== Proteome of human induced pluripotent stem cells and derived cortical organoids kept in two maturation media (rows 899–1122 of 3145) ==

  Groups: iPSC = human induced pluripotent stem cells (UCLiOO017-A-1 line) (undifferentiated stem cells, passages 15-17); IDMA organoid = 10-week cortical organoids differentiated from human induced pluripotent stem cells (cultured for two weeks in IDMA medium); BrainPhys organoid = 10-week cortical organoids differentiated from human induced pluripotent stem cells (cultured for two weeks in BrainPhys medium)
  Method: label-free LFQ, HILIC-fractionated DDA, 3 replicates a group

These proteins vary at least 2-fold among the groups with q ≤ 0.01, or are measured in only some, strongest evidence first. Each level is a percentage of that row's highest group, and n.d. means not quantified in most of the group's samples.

  Protein phosphatase 1 regulatory subunit 21 (PPP1R21) [Q6ZMI0]; iPSC = 19, IDMA organoid = 100, BrainPhys organoid = 99
  Protein phosphatase 1 regulatory subunit 7 (PPP1R7) [Q15435]; iPSC = 24, IDMA organoid = 100, BrainPhys organoid = 94
  Katanin p60 ATPase-containing subunit A1 (KATNA1) [O75449]; iPSC = 100, IDMA organoid = 7, BrainPhys organoid = 10
  Small nuclear ribonucleoprotein Sm D3 (SNRPD3) [P62318]; iPSC = 16, IDMA organoid = 60, BrainPhys organoid = 100
  Protein DEK (DEK) [P35659]; iPSC = 100, IDMA organoid = 61, BrainPhys organoid = 19
  RNA polymerase II-associated factor 1 homolog (PAF1) [Q8N7H5]; iPSC = 100, IDMA organoid = 27, BrainPhys organoid = 12
  Rabenosyn-5 (RBSN) [Q9H1K0]; iPSC = 13, IDMA organoid = 100, BrainPhys organoid = 31
  Calpain-2 catalytic subunit (CAPN2) [P17655]; iPSC = 16, IDMA organoid = 75, BrainPhys organoid = 100
  ATP-dependent DNA/RNA helicase DHX36 (DHX36) [Q9H2U1]; iPSC = 100, IDMA organoid = 23, BrainPhys organoid = 21
  Nuclear pore complex protein Nup50 (NUP50) [Q9UKX7]; iPSC = 100, IDMA organoid = 18, BrainPhys organoid = n.d.
  Pre-mRNA-splicing regulator WTAP (WTAP) [Q15007]; iPSC = 100, IDMA organoid = 32, BrainPhys organoid = 14
  Ubiquitin carboxyl-terminal hydrolase 25 (USP25) [Q9UHP3]; iPSC = 100, IDMA organoid = 12, BrainPhys organoid = n.d.
  EH domain-containing protein 1 (EHD1) [Q9H4M9]; iPSC = 18, IDMA organoid = 70, BrainPhys organoid = 100
  Ras-related GTP-binding protein A (RRAGA) [Q7L523]; iPSC = 13, IDMA organoid = 73, BrainPhys organoid = 100
  Acylglycerol kinase, mitochondrial (AGK) [Q53H12]; iPSC = 19, IDMA organoid = 54, BrainPhys organoid = 100
  Allograft inflammatory factor 1-like (AIF1L) [Q9BQI0]; iPSC = 100, IDMA organoid = 12, BrainPhys organoid = n.d.
  NADH dehydrogenase [ubiquinone] 1 alpha subcomplex subunit 12 (NDUFA12) [Q9UI09]; iPSC = 20, IDMA organoid = 63, BrainPhys organoid = 100
  Replication factor C subunit 3 (RFC3) [P40938]; iPSC = 100, IDMA organoid = 21, BrainPhys organoid = 15
  Far upstream element-binding protein 1 (FUBP1) [Q96AE4]; iPSC = 100, IDMA organoid = 54, BrainPhys organoid = 19
  D-3-phosphoglycerate dehydrogenase (PHGDH) [O43175]; iPSC = 100, IDMA organoid = 22, BrainPhys organoid = 26
  Kinesin light chain 1 (KLC1) [Q07866]; iPSC = 23, IDMA organoid = 98, BrainPhys organoid = 100
  N-acetylglucosamine-6-sulfatase (GNS) [P15586]; iPSC = 20, IDMA organoid = 74, BrainPhys organoid = 100
  Nucleolar protein 11 (NOL11) [Q9H8H0]; iPSC = 100, IDMA organoid = 23, BrainPhys organoid = 14
  Serine/threonine-protein kinase D2 (PRKD2) [Q9BZL6]; iPSC = 100, IDMA organoid = 8, BrainPhys organoid = 16
  MAGUK p55 subfamily member 2 (MPP2) [Q14168]; iPSC = 13, IDMA organoid = 47, BrainPhys organoid = 100
  Poly [ADP-ribose] polymerase 1 (PARP1) [P09874]; iPSC = 100, IDMA organoid = 51, BrainPhys organoid = 23
  Capping protein-inhibiting regulator of actin dynamics (CRACD) [Q6ZU35]; iPSC = 15, IDMA organoid = 100, BrainPhys organoid = 38
  Alpha-actinin-1 (ACTN1) [P12814]; iPSC = 100, IDMA organoid = 16, BrainPhys organoid = 19
  Unconventional myosin-XVIIIa (MYO18A) [Q92614]; iPSC = 25, IDMA organoid = 100, BrainPhys organoid = 86
  Mitochondrial proton/calcium exchanger protein (LETM1) [O95202]; iPSC = 24, IDMA organoid = 77, BrainPhys organoid = 100
  Protein Daple (CCDC88C) [Q9P219]; iPSC = 100, IDMA organoid = 5, BrainPhys organoid = n.d.
  Amphiphysin (AMPH) [P49418]; iPSC = 14, IDMA organoid = 100, BrainPhys organoid = 83
  4'-phosphopantetheine phosphatase (PANK4) [Q9NVE7]; iPSC = 22, IDMA organoid = 100, BrainPhys organoid = 76
  Eukaryotic translation initiation factor 3 subunit E (EIF3E) [P60228]; iPSC = 100, IDMA organoid = 30, BrainPhys organoid = 23
  Lysine-specific demethylase 4B (KDM4B) [O94953]; iPSC = 8, IDMA organoid = 100, BrainPhys organoid = 12
  Large ribosomal subunit protein eL6 (RPL6) [Q02878]; iPSC = 100, IDMA organoid = 28, BrainPhys organoid = 17
  Syndetin (VPS50) [Q96JG6]; iPSC = 23, IDMA organoid = 100, BrainPhys organoid = 86
  Caprin-1 (CAPRIN1) [Q14444]; iPSC = 100, IDMA organoid = 29, BrainPhys organoid = 18
  Heat shock-related 70 kDa protein 2 (HSPA2) [P54652]; iPSC = 100, IDMA organoid = 5, BrainPhys organoid = 12
  cAMP-dependent protein kinase type II-alpha regulatory subunit (PRKAR2A) [P13861]; iPSC = 22, IDMA organoid = 100, BrainPhys organoid = 61
  Adenosine 5'-monophosphoramidase HINT1 (HINT1) [P49773]; iPSC = 20, IDMA organoid = 71, BrainPhys organoid = 100
  Peptidyl-prolyl cis-trans isomerase FKBP10 (FKBP10) [Q96AY3]; iPSC = 100, IDMA organoid = 13, BrainPhys organoid = 20
  WAS/WASL-interacting protein family member 2 (WIPF2) [Q8TF74]; iPSC = 100, IDMA organoid = 14, BrainPhys organoid = n.d.
  RNA N(6)-adenosine-methyltransferase METTL16 (METTL16) [Q86W50]; iPSC = 100, IDMA organoid = 19, BrainPhys organoid = 16
  Putative RNA-binding protein Luc7-like 1 (LUC7L) [Q9NQ29]; iPSC = 100, IDMA organoid = 44, BrainPhys organoid = 16
  IQ motif and SEC7 domain-containing protein 1 (IQSEC1) [Q6DN90]; iPSC = 20, IDMA organoid = 97, BrainPhys organoid = 100
  PC4 and SFRS1-interacting protein (PSIP1) [O75475]; iPSC = 100, IDMA organoid = 88, BrainPhys organoid = 21
  Small ribosomal subunit protein eS27 (RPS27) [P42677]; iPSC = 100, IDMA organoid = 22, BrainPhys organoid = 20
  MAP/microtubule affinity-regulating kinase 4 (MARK4) [Q96L34]; iPSC = 17, IDMA organoid = 87, BrainPhys organoid = 100
  Notchless protein homolog 1 (NLE1) [Q9NVX2]; iPSC = 100, IDMA organoid = 22, BrainPhys organoid = 16
  Clathrin heavy chain 1 (CLTC) [Q00610]; iPSC = 24, IDMA organoid = 82, BrainPhys organoid = 100
  Dynactin subunit 2 (DCTN2) [Q13561]; iPSC = 21, IDMA organoid = 100, BrainPhys organoid = 46
  YTH domain-containing family protein 2 (YTHDF2) [Q9Y5A9]; iPSC = 100, IDMA organoid = 44, BrainPhys organoid = 17
  Pre-rRNA-processing protein TSR1 homolog (TSR1) [Q2NL82]; iPSC = 100, IDMA organoid = 15, BrainPhys organoid = 19
  Phosphatidate phosphatase LPIN2 (LPIN2) [Q92539]; iPSC = 16, IDMA organoid = 100, BrainPhys organoid = 12
  Vacuolar protein sorting-associated protein 35 (VPS35) [Q96QK1]; iPSC = 24, IDMA organoid = 76, BrainPhys organoid = 100
  F-box only protein 22 (FBXO22) [Q8NEZ5]; iPSC = 100, IDMA organoid = 9, BrainPhys organoid = 16
  Sorting nexin-4 (SNX4) [O95219]; iPSC = 17, IDMA organoid = 100, BrainPhys organoid = 87
  Cytochrome b-245 chaperone 1 (CYBC1) [Q9BQA9]; iPSC = 15, IDMA organoid = 43, BrainPhys organoid = 100
  5'-AMP-activated protein kinase subunit gamma-1 (PRKAG1) [P54619]; iPSC = 19, IDMA organoid = 84, BrainPhys organoid = 100
  T-cell immunomodulatory protein (ITFG1) [Q8TB96]; iPSC = 12, IDMA organoid = 100, BrainPhys organoid = 96
  Bromodomain-containing protein 4 (BRD4) [O60885]; iPSC = 100, IDMA organoid = 42, BrainPhys organoid = 21
  Endoplasmic reticulum lectin 1 (ERLEC1) [Q96DZ1]; iPSC = 15, IDMA organoid = 69, BrainPhys organoid = 100
  DNA-directed RNA polymerase II subunit RPB1 (POLR2A) [P24928]; iPSC = 100, IDMA organoid = 40, BrainPhys organoid = 20
  Vacuolar protein sorting-associated protein 18 homolog (VPS18) [Q9P253]; iPSC = 24, IDMA organoid = 63, BrainPhys organoid = 100
  Superoxide dismutase [Mn], mitochondrial (SOD2) [P04179]; iPSC = 18, IDMA organoid = 100, BrainPhys organoid = 91
  Kelch-like ECH-associated protein 1 (KEAP1) [Q14145]; iPSC = 100, IDMA organoid = 15, BrainPhys organoid = n.d.
  Calmodulin-regulated spectrin-associated protein 3 (CAMSAP3) [Q9P1Y5]; iPSC = 24, IDMA organoid = 100, BrainPhys organoid = 64
  Fatty acyl-CoA reductase 1 (FAR1) [Q8WVX9]; iPSC = 100, IDMA organoid = 19, BrainPhys organoid = 31
  V-type proton ATPase subunit E 1 (ATP6V1E1) [P36543]; iPSC = 24, IDMA organoid = 100, BrainPhys organoid = 77
  3-hydroxyacyl-CoA dehydrogenase type-2 (HSD17B10) [Q99714]; iPSC = 20, IDMA organoid = 35, BrainPhys organoid = 100
  RNA polymerase II subunit A C-terminal domain phosphatase (CTDP1) [Q9Y5B0]; iPSC = 100, IDMA organoid = 20, BrainPhys organoid = 20
  Beta-catenin-like protein 1 (CTNNBL1) [Q8WYA6]; iPSC = 100, IDMA organoid = 28, BrainPhys organoid = 16
  Mitochondrial adenyl nucleotide antiporter SLC25A25 (SLC25A25) [Q6KCM7]; iPSC = 13, IDMA organoid = 38, BrainPhys organoid = 100
  Methylmalonate-semialdehyde/malonate-semialdehyde dehydrogenase [acylating], mitochondrial (ALDH6A1) [Q02252]; iPSC = 24, IDMA organoid = 100, BrainPhys organoid = 65
  Diacylglycerol O-acyltransferase 1 (DGAT1) [O75907]; iPSC = 18, IDMA organoid = 50, BrainPhys organoid = 100
  Scaffold attachment factor B1 (SAFB) [Q15424]; iPSC = 100, IDMA organoid = 44, BrainPhys organoid = 20
  DDB1- and CUL4-associated factor 11 (DCAF11) [Q8TEB1]; iPSC = 100, IDMA organoid = 57, BrainPhys organoid = 17
  Protein Hook homolog 3 (HOOK3) [Q86VS8]; iPSC = 22, IDMA organoid = 100, BrainPhys organoid = 78
  Nebulette (NEBL) [O76041]; iPSC = 12, IDMA organoid = 100, BrainPhys organoid = 71
  Glycogen phosphorylase, brain form (PYGB) [P11216]; iPSC = 21, IDMA organoid = 100, BrainPhys organoid = 77
  Retinoblastoma-binding protein 5 (RBBP5) [Q15291]; iPSC = 100, IDMA organoid = 30, BrainPhys organoid = 16
  Acyl-CoA-binding protein (DBI) [P07108]; iPSC = 100, IDMA organoid = 34, BrainPhys organoid = 15
  Scaffold protein ILK (ILK) [Q13418]; iPSC = 100, IDMA organoid = 16, BrainPhys organoid = 26
  Pre-mRNA-splicing factor ATP-dependent RNA helicase PRP16 (DHX38) [Q92620]; iPSC = 100, IDMA organoid = 35, BrainPhys organoid = 17
  26S proteasome non-ATPase regulatory subunit 10 (PSMD10) [O75832]; iPSC = 14, IDMA organoid = 100, BrainPhys organoid = 68
  Dynein light chain 2, cytoplasmic (DYNLL2) [Q96FJ2]; iPSC = 17, IDMA organoid = 100, BrainPhys organoid = 31
  GTP-binding protein 10 (GTPBP10) [A4D1E9]; iPSC = 100, IDMA organoid = 14, BrainPhys organoid = 28
  Endophilin-A3 (SH3GL3) [Q99963]; iPSC = 20, IDMA organoid = 100, BrainPhys organoid = 33
  Bifunctional purine biosynthesis protein ATIC (ATIC) [P31939]; iPSC = 100, IDMA organoid = 27, BrainPhys organoid = 28
  Ribonucleoside-diphosphate reductase large subunit (RRM1) [P23921]; iPSC = 100, IDMA organoid = 30, BrainPhys organoid = 20
  Serine palmitoyltransferase 2 (SPTLC2) [O15270]; iPSC = 100, IDMA organoid = 16, BrainPhys organoid = 10
  Pre-mRNA-splicing factor CWC22 homolog (CWC22) [Q9HCG8]; iPSC = 100, IDMA organoid = 20, BrainPhys organoid = 32
  Glutamate-rich WD repeat-containing protein 1 (GRWD1) [Q9BQ67]; iPSC = 100, IDMA organoid = 19, BrainPhys organoid = n.d.
  Phosphatidylinositol 4,5-bisphosphate 3-kinase catalytic subunit beta isoform (PIK3CB) [P42338]; iPSC = n.d., IDMA organoid = 14, BrainPhys organoid = 100
  Ras-related protein Rab-1A (RAB1A) [P62820]; iPSC = 22, IDMA organoid = 70, BrainPhys organoid = 100
  DNA-directed RNA polymerase III subunit RPC3 (POLR3C) [Q9BUI4]; iPSC = 100, IDMA organoid = 16, BrainPhys organoid = n.d.
  Small ribosomal subunit protein eS17 (RPS17) [P08708]; iPSC = 14, IDMA organoid = 35, BrainPhys organoid = 100
  Glutathione hydrolase 7 (GGT7) [Q9UJ14]; iPSC = 16, IDMA organoid = 82, BrainPhys organoid = 100
  Structural maintenance of chromosomes protein 3 (SMC3) [Q9UQE7]; iPSC = 100, IDMA organoid = 45, BrainPhys organoid = 22
  Ribosomal protein uL30-like (RPL7L1) [Q6DKI1]; iPSC = 100, IDMA organoid = 17, BrainPhys organoid = 38
  Large ribosomal subunit protein uL22 (RPL17) [P18621]; iPSC = 100, IDMA organoid = 23, BrainPhys organoid = 32
  Tubulin beta-4A chain (TUBB4A) [P04350]; iPSC = 14, IDMA organoid = 73, BrainPhys organoid = 100
  Dihydrolipoyllysine-residue acetyltransferase component of pyruvate dehydrogenase complex, mitochondrial (DLAT) [P10515]; iPSC = 22, IDMA organoid = 69, BrainPhys organoid = 100
  Ras-related GTP-binding protein C (RRAGC) [Q9HB90]; iPSC = 12, IDMA organoid = 61, BrainPhys organoid = 100
  Cytochrome c1, heme protein, mitochondrial (CYC1) [P08574]; iPSC = 22, IDMA organoid = 56, BrainPhys organoid = 100
  Proteasome assembly chaperone 1 (PSMG1) [O95456]; iPSC = 100, IDMA organoid = 19, BrainPhys organoid = n.d.
  Transmembrane protein 214 (TMEM214) [Q6NUQ4]; iPSC = 100, IDMA organoid = 16, BrainPhys organoid = 17
  Serine palmitoyltransferase 1 (SPTLC1) [O15269]; iPSC = 100, IDMA organoid = 21, BrainPhys organoid = 26
  Sodium/potassium-transporting ATPase subunit alpha-2 (ATP1A2) [P50993]; iPSC = 20, IDMA organoid = 100, BrainPhys organoid = 59
  Receptor-type tyrosine-protein phosphatase S (PTPRS) [Q13332]; iPSC = 19, IDMA organoid = 100, BrainPhys organoid = 88
  Tetratricopeptide repeat protein 1 (TTC1) [Q99614]; iPSC = 100, IDMA organoid = 55, BrainPhys organoid = 14
  Signal transducer and activator of transcription 3 (STAT3) [P40763]; iPSC = 100, IDMA organoid = 31, BrainPhys organoid = 20
  1-acyl-sn-glycerol-3-phosphate acyltransferase delta (AGPAT4) [Q9NRZ5]; iPSC = 20, IDMA organoid = 59, BrainPhys organoid = 100
  Cytoplasmic dynein 1 heavy chain 1 (DYNC1H1) [Q14204]; iPSC = 25, IDMA organoid = 100, BrainPhys organoid = 86
  Kinesin-like protein KIF2A (KIF2A) [O00139]; iPSC = 26, IDMA organoid = 100, BrainPhys organoid = 99
  Ubiquitin-like protein 7 (UBL7) [Q96S82]; iPSC = 100, IDMA organoid = 26, BrainPhys organoid = 18
  UDP-N-acetylhexosamine pyrophosphorylase (UAP1) [Q16222]; iPSC = 100, IDMA organoid = 96, BrainPhys organoid = 19
  POZ-, AT hook-, and zinc finger-containing protein 1 (PATZ1) [Q9HBE1]; iPSC = 100, IDMA organoid = 11, BrainPhys organoid = n.d.
  Dihydropyrimidinase-related protein 3 (DPYSL3) [Q14195]; iPSC = 21, IDMA organoid = 100, BrainPhys organoid = 81
  Stathmin-3 (STMN3) [Q9NZ72]; iPSC = 15, IDMA organoid = 100, BrainPhys organoid = 24
  Myotubularin-related protein 13 (SBF2) [Q86WG5]; iPSC = 16, IDMA organoid = 100, BrainPhys organoid = 64
  Pescadillo homolog (PES1) [O00541]; iPSC = 100, IDMA organoid = 23, BrainPhys organoid = 16
  ARF GTPase-activating protein GIT1 (GIT1) [Q9Y2X7]; iPSC = 25, IDMA organoid = 100, BrainPhys organoid = 76
  Alpha-endosulfine (ENSA) [O43768]; iPSC = 100, IDMA organoid = 34, BrainPhys organoid = 15
  Protein Niban 2 (NIBAN2) [Q96TA1]; iPSC = 100, IDMA organoid = 34, BrainPhys organoid = 19
  28S rRNA (cytosine-C(5))-methyltransferase (NSUN5) [Q96P11]; iPSC = 100, IDMA organoid = 17, BrainPhys organoid = n.d.
  Regulator of MON1-CCZ1 complex (RMC1) [Q96DM3]; iPSC = 12, IDMA organoid = 71, BrainPhys organoid = 100
  ERO1-like protein alpha (ERO1A) [Q96HE7]; iPSC = 21, IDMA organoid = 63, BrainPhys organoid = 100
  Protein rogdi homolog (ROGDI) [Q9GZN7]; iPSC = 18, IDMA organoid = 90, BrainPhys organoid = 100
  Metal cation symporter ZIP14 (SLC39A14) [Q15043]; iPSC = 100, IDMA organoid = n.d., BrainPhys organoid = 18
  Inhibitor of nuclear factor kappa-B kinase-interacting protein (IKBIP) [Q70UQ0]; iPSC = 100, IDMA organoid = 18, BrainPhys organoid = 54
  SURP and G-patch domain-containing protein 1 (SUGP1) [Q8IWZ8]; iPSC = 100, IDMA organoid = 16, BrainPhys organoid = n.d.
  Staphylococcal nuclease domain-containing protein 1 (SND1) [Q7KZF4]; iPSC = 100, IDMA organoid = 24, BrainPhys organoid = 39
  Vacuolar protein sorting-associated protein 52 homolog (VPS52) [Q8N1B4]; iPSC = 19, IDMA organoid = 100, BrainPhys organoid = 92
  Zinc finger CCCH domain-containing protein 13 (ZC3H13) [Q5T200]; iPSC = 100, IDMA organoid = 17, BrainPhys organoid = n.d.
  Host cell factor 1 (HCFC1) [P51610]; iPSC = 100, IDMA organoid = 52, BrainPhys organoid = 24
  DnaJ homolog subfamily C member 8 (DNAJC8) [O75937]; iPSC = 100, IDMA organoid = 45, BrainPhys organoid = 18
  Serine/threonine-protein phosphatase 4 catalytic subunit (PPP4C) [P60510]; iPSC = 19, IDMA organoid = 38, BrainPhys organoid = 100
  Galectin-related protein (LGALSL) [Q3ZCW2]; iPSC = 17, IDMA organoid = 100, BrainPhys organoid = 60
  Pyridoxal kinase (PDXK) [O00764]; iPSC = 18, IDMA organoid = 100, BrainPhys organoid = 68
  BRCA2 and CDKN1A-interacting protein (BCCIP) [Q9P287]; iPSC = 100, IDMA organoid = 19, BrainPhys organoid = n.d.
  Charged multivesicular body protein 6 (CHMP6) [Q96FZ7]; iPSC = 17, IDMA organoid = 100, BrainPhys organoid = 65
  Phosphomevalonate kinase (PMVK) [Q15126]; iPSC = 20, IDMA organoid = 74, BrainPhys organoid = 100
  Platelet-activating factor acetylhydrolase IB subunit beta (PAFAH1B1) [P43034]; iPSC = 25, IDMA organoid = 86, BrainPhys organoid = 100
  Eukaryotic translation initiation factor 5B (EIF5B) [O60841]; iPSC = 100, IDMA organoid = 29, BrainPhys organoid = 26
  Eukaryotic translation initiation factor 2A (EIF2A) [Q9BY44]; iPSC = 100, IDMA organoid = 27, BrainPhys organoid = 14
  Cytoplasmic dynein 1 light intermediate chain 2 (DYNC1LI2) [O43237]; iPSC = 26, IDMA organoid = 85, BrainPhys organoid = 100
  Protein 4.1 (EPB41) [P11171]; iPSC = 100, IDMA organoid = 24, BrainPhys organoid = 23
  Coiled-coil domain-containing protein 25 (CCDC25) [Q86WR0]; iPSC = 100, IDMA organoid = 14, BrainPhys organoid = n.d.
  Protein phosphatase 3 catalytic subunit alpha (PPP3CA) [Q08209]; iPSC = 19, IDMA organoid = 100, BrainPhys organoid = 73
  ADP/ATP translocase 2 (SLC25A5) [P05141]; iPSC = 19, IDMA organoid = 56, BrainPhys organoid = 100
  Histone H1.10 (H1-10) [Q92522]; iPSC = 17, IDMA organoid = 100, BrainPhys organoid = 24
  Fumarylacetoacetase (FAH) [P16930]; iPSC = 100, IDMA organoid = 20, BrainPhys organoid = n.d.
  Adenylate kinase 4, mitochondrial (AK4) [P27144]; iPSC = 100, IDMA organoid = 40, BrainPhys organoid = 24
  Protein Hook homolog 2 (HOOK2) [Q96ED9]; iPSC = 100, IDMA organoid = 16, BrainPhys organoid = n.d.
  Dynactin subunit 1 (DCTN1) [Q14203]; iPSC = 28, IDMA organoid = 100, BrainPhys organoid = 85
  Protein NDRG2 (NDRG2) [Q9UN36]; iPSC = 15, IDMA organoid = 100, BrainPhys organoid = 50
  Ribonuclease inhibitor (RNH1) [P13489]; iPSC = 20, IDMA organoid = 100, BrainPhys organoid = 76
  Protein CDV3 homolog (CDV3) [Q9UKY7]; iPSC = 100, IDMA organoid = 35, BrainPhys organoid = 17
  5'-AMP-activated protein kinase catalytic subunit alpha-2 (PRKAA2) [P54646]; iPSC = 18, IDMA organoid = 100, BrainPhys organoid = 84
  Mevalonate kinase (MVK) [Q03426]; iPSC = 17, IDMA organoid = 100, BrainPhys organoid = 81
  Nucleolar complex protein 4 homolog (NOC4L) [Q9BVI4]; iPSC = 100, IDMA organoid = 17, BrainPhys organoid = 19
  Uncharacterized protein KIAA1143 (KIAA1143) [Q96AT1]; iPSC = 100, IDMA organoid = 17, BrainPhys organoid = n.d.
  Malate dehydrogenase, mitochondrial (MDH2) [P40926]; iPSC = 24, IDMA organoid = 81, BrainPhys organoid = 100
  Estradiol 17-beta-dehydrogenase 11 (HSD17B11) [Q8NBQ5]; iPSC = 21, IDMA organoid = 32, BrainPhys organoid = 100
  RNA 3'-terminal phosphate cyclase-like protein (RCL1) [Q9Y2P8]; iPSC = 100, IDMA organoid = 11, BrainPhys organoid = 13
  WD repeat-containing protein 70 (WDR70) [Q9NW82]; iPSC = 100, IDMA organoid = 26, BrainPhys organoid = 13
  Tumor protein p53-inducible protein 11 (TP53I11) [E9PIK4]; iPSC = 15, IDMA organoid = 65, BrainPhys organoid = 100
  Vang-like protein 2 (VANGL2) [Q9ULK5]; iPSC = 21, IDMA organoid = 86, BrainPhys organoid = 100
  Nuclear mitotic apparatus protein 1 (NUMA1) [Q14980]; iPSC = 100, IDMA organoid = 60, BrainPhys organoid = 21
  Signal transducer and activator of transcription 1-alpha/beta (STAT1) [P42224]; iPSC = 100, IDMA organoid = 28, BrainPhys organoid = 21
  THO complex subunit 1 (THOC1) [Q96FV9]; iPSC = 100, IDMA organoid = 15, BrainPhys organoid = 20
  Synaptic vesicle membrane protein VAT-1 homolog-like (VAT1L) [Q9HCJ6]; iPSC = 14, IDMA organoid = 44, BrainPhys organoid = 100
  DDB1- and CUL4-associated factor 13 (DCAF13) [Q9NV06]; iPSC = 100, IDMA organoid = 16, BrainPhys organoid = 14
  Deoxyuridine 5'-triphosphate nucleotidohydrolase, mitochondrial (DUT) [P33316]; iPSC = 100, IDMA organoid = 21, BrainPhys organoid = 15
  GATOR2 complex protein WDR59 (WDR59) [Q6PJI9]; iPSC = 100, IDMA organoid = 16, BrainPhys organoid = n.d.
  Alpha-centractin (ACTR1A) [P61163]; iPSC = 23, IDMA organoid = 100, BrainPhys organoid = 84
  Transcription elongation regulator 1 (TCERG1) [O14776]; iPSC = 100, IDMA organoid = 44, BrainPhys organoid = 23
  Gem-associated protein 5 (GEMIN5) [Q8TEQ6]; iPSC = 100, IDMA organoid = 27, BrainPhys organoid = 23
  Delta(3,5)-Delta(2,4)-dienoyl-CoA isomerase, mitochondrial (ECH1) [Q13011]; iPSC = 24, IDMA organoid = 60, BrainPhys organoid = 100
  Glutathione S-transferase P (GSTP1) [P09211]; iPSC = 100, IDMA organoid = 17, BrainPhys organoid = 52
  Pyruvate carboxylase, mitochondrial (PC) [P11498]; iPSC = 23, IDMA organoid = 56, BrainPhys organoid = 100
  Eukaryotic translation initiation factor 3 subunit A (EIF3A) [Q14152]; iPSC = 100, IDMA organoid = 34, BrainPhys organoid = 26
  Flavin reductase (NADPH) (BLVRB) [P30043]; iPSC = 24, IDMA organoid = 62, BrainPhys organoid = 100
  DNA mismatch repair protein Msh2 (MSH2) [P43246]; iPSC = 100, IDMA organoid = 21, BrainPhys organoid = 22
  TBC1 domain family member 5 (TBC1D5) [Q92609]; iPSC = 100, IDMA organoid = 62, BrainPhys organoid = 15
  Arginase-2, mitochondrial (ARG2) [P78540]; iPSC = 20, IDMA organoid = 19, BrainPhys organoid = 100
  Actin-related protein 2 (ACTR2) [P61160]; iPSC = 23, IDMA organoid = 100, BrainPhys organoid = 100
  Tropomyosin alpha-3 chain (TPM3) [P06753]; iPSC = 100, IDMA organoid = 43, BrainPhys organoid = 22
  Pleiotropic regulator 1 (PLRG1) [O43660]; iPSC = 100, IDMA organoid = 48, BrainPhys organoid = 17
  Kinesin-like protein KIF3A (KIF3A) [Q9Y496]; iPSC = 24, IDMA organoid = 89, BrainPhys organoid = 100
  MAP kinase-activated protein kinase 2 (MAPKAPK2) [P49137]; iPSC = 100, IDMA organoid = 18, BrainPhys organoid = 29
  Neutral cholesterol ester hydrolase 1 (NCEH1) [Q6PIU2]; iPSC = 16, IDMA organoid = 29, BrainPhys organoid = 100
  TBC1 domain family member 10B (TBC1D10B) [Q4KMP7]; iPSC = 24, IDMA organoid = 100, BrainPhys organoid = 89
  Alpha-actinin-4 (ACTN4) [O43707]; iPSC = 100, IDMA organoid = 27, BrainPhys organoid = 24
  Neurosecretory protein VGF (VGF) [O15240]; iPSC = n.d., IDMA organoid = 12, BrainPhys organoid = 100
  14-3-3 protein epsilon (YWHAE) [P62258]; iPSC = 23, IDMA organoid = 100, BrainPhys organoid = 77
  Kelch domain-containing protein 4 (KLHDC4) [Q8TBB5]; iPSC = 100, IDMA organoid = 17, BrainPhys organoid = 20
  E3 ubiquitin-protein ligase CBL (CBL) [P22681]; iPSC = 100, IDMA organoid = 49, BrainPhys organoid = 21
  Coiled-coil domain-containing protein 50 (CCDC50) [Q8IVM0]; iPSC = 32, IDMA organoid = 100, BrainPhys organoid = 12
  Protein SGT1 homolog (SUGT1) [Q9Y2Z0]; iPSC = 100, IDMA organoid = 37, BrainPhys organoid = 24
  Trafficking protein particle complex subunit 9 (TRAPPC9) [Q96Q05]; iPSC = 17, IDMA organoid = 68, BrainPhys organoid = 100
  Protein arginine N-methyltransferase 7 (PRMT7) [Q9NVM4]; iPSC = 100, IDMA organoid = 9, BrainPhys organoid = 8
  Diphosphomevalonate decarboxylase (MVD) [P53602]; iPSC = 25, IDMA organoid = 100, BrainPhys organoid = 55
  Protein transport protein Sec23B (SEC23B) [Q15437]; iPSC = 100, IDMA organoid = 47, BrainPhys organoid = 18
  Disks large-associated protein 4 (DLGAP4) [Q9Y2H0]; iPSC = 23, IDMA organoid = 87, BrainPhys organoid = 100
  Metal transporter CNNM3 (CNNM3) [Q8NE01]; iPSC = 100, IDMA organoid = 38, BrainPhys organoid = 18
  Muskelin (MKLN1) [Q9UL63]; iPSC = 100, IDMA organoid = 9, BrainPhys organoid = n.d.
  SR-related and CTD-associated factor 8 (SCAF8) [Q9UPN6]; iPSC = 100, IDMA organoid = 23, BrainPhys organoid = n.d.
  Adenine phosphoribosyltransferase (APRT) [P07741]; iPSC = 100, IDMA organoid = 32, BrainPhys organoid = 20
  Glycerophosphodiester phosphodiesterase 1 (GDE1) [Q9NZC3]; iPSC = 21, IDMA organoid = 29, BrainPhys organoid = 100
  Anaphase-promoting complex subunit 4 (ANAPC4) [Q9UJX5]; iPSC = 100, IDMA organoid = 17, BrainPhys organoid = 30
  Transcriptional repressor p66-beta (GATAD2B) [Q8WXI9]; iPSC = 100, IDMA organoid = 90, BrainPhys organoid = 15
  MAP7 domain-containing protein 1 (MAP7D1) [Q3KQU3]; iPSC = 26, IDMA organoid = 100, BrainPhys organoid = 75
  Disks large homolog 5 (DLG5) [Q8TDM6]; iPSC = 25, IDMA organoid = 100, BrainPhys organoid = 17
  Transportin-2 (TNPO2) [O14787]; iPSC = 20, IDMA organoid = 90, BrainPhys organoid = 100
  Rho GTPase-activating protein 33 (ARHGAP33) [O14559]; iPSC = n.d., IDMA organoid = 100, BrainPhys organoid = 18
  Liprin-alpha-2 (PPFIA2) [O75334]; iPSC = 13, IDMA organoid = 100, BrainPhys organoid = 51
  Dihydrolipoyllysine-residue succinyltransferase component of 2-oxoglutarate dehydrogenase complex, mitochondrial (DLST) [P36957]; iPSC = 22, IDMA organoid = 52, BrainPhys organoid = 100
  Dimethyladenosine transferase (DIMT1) [Q9UNQ2]; iPSC = 100, IDMA organoid = 18, BrainPhys organoid = n.d.
  Developmentally-regulated GTP-binding protein 1 (DRG1) [Q9Y295]; iPSC = 100, IDMA organoid = 50, BrainPhys organoid = 23
  Beta-1,3-glucosyltransferase (B3GLCT) [Q6Y288]; iPSC = 10, IDMA organoid = 47, BrainPhys organoid = 100
  Protein LZIC (LZIC) [Q8WZA0]; iPSC = 20, IDMA organoid = 100, BrainPhys organoid = 58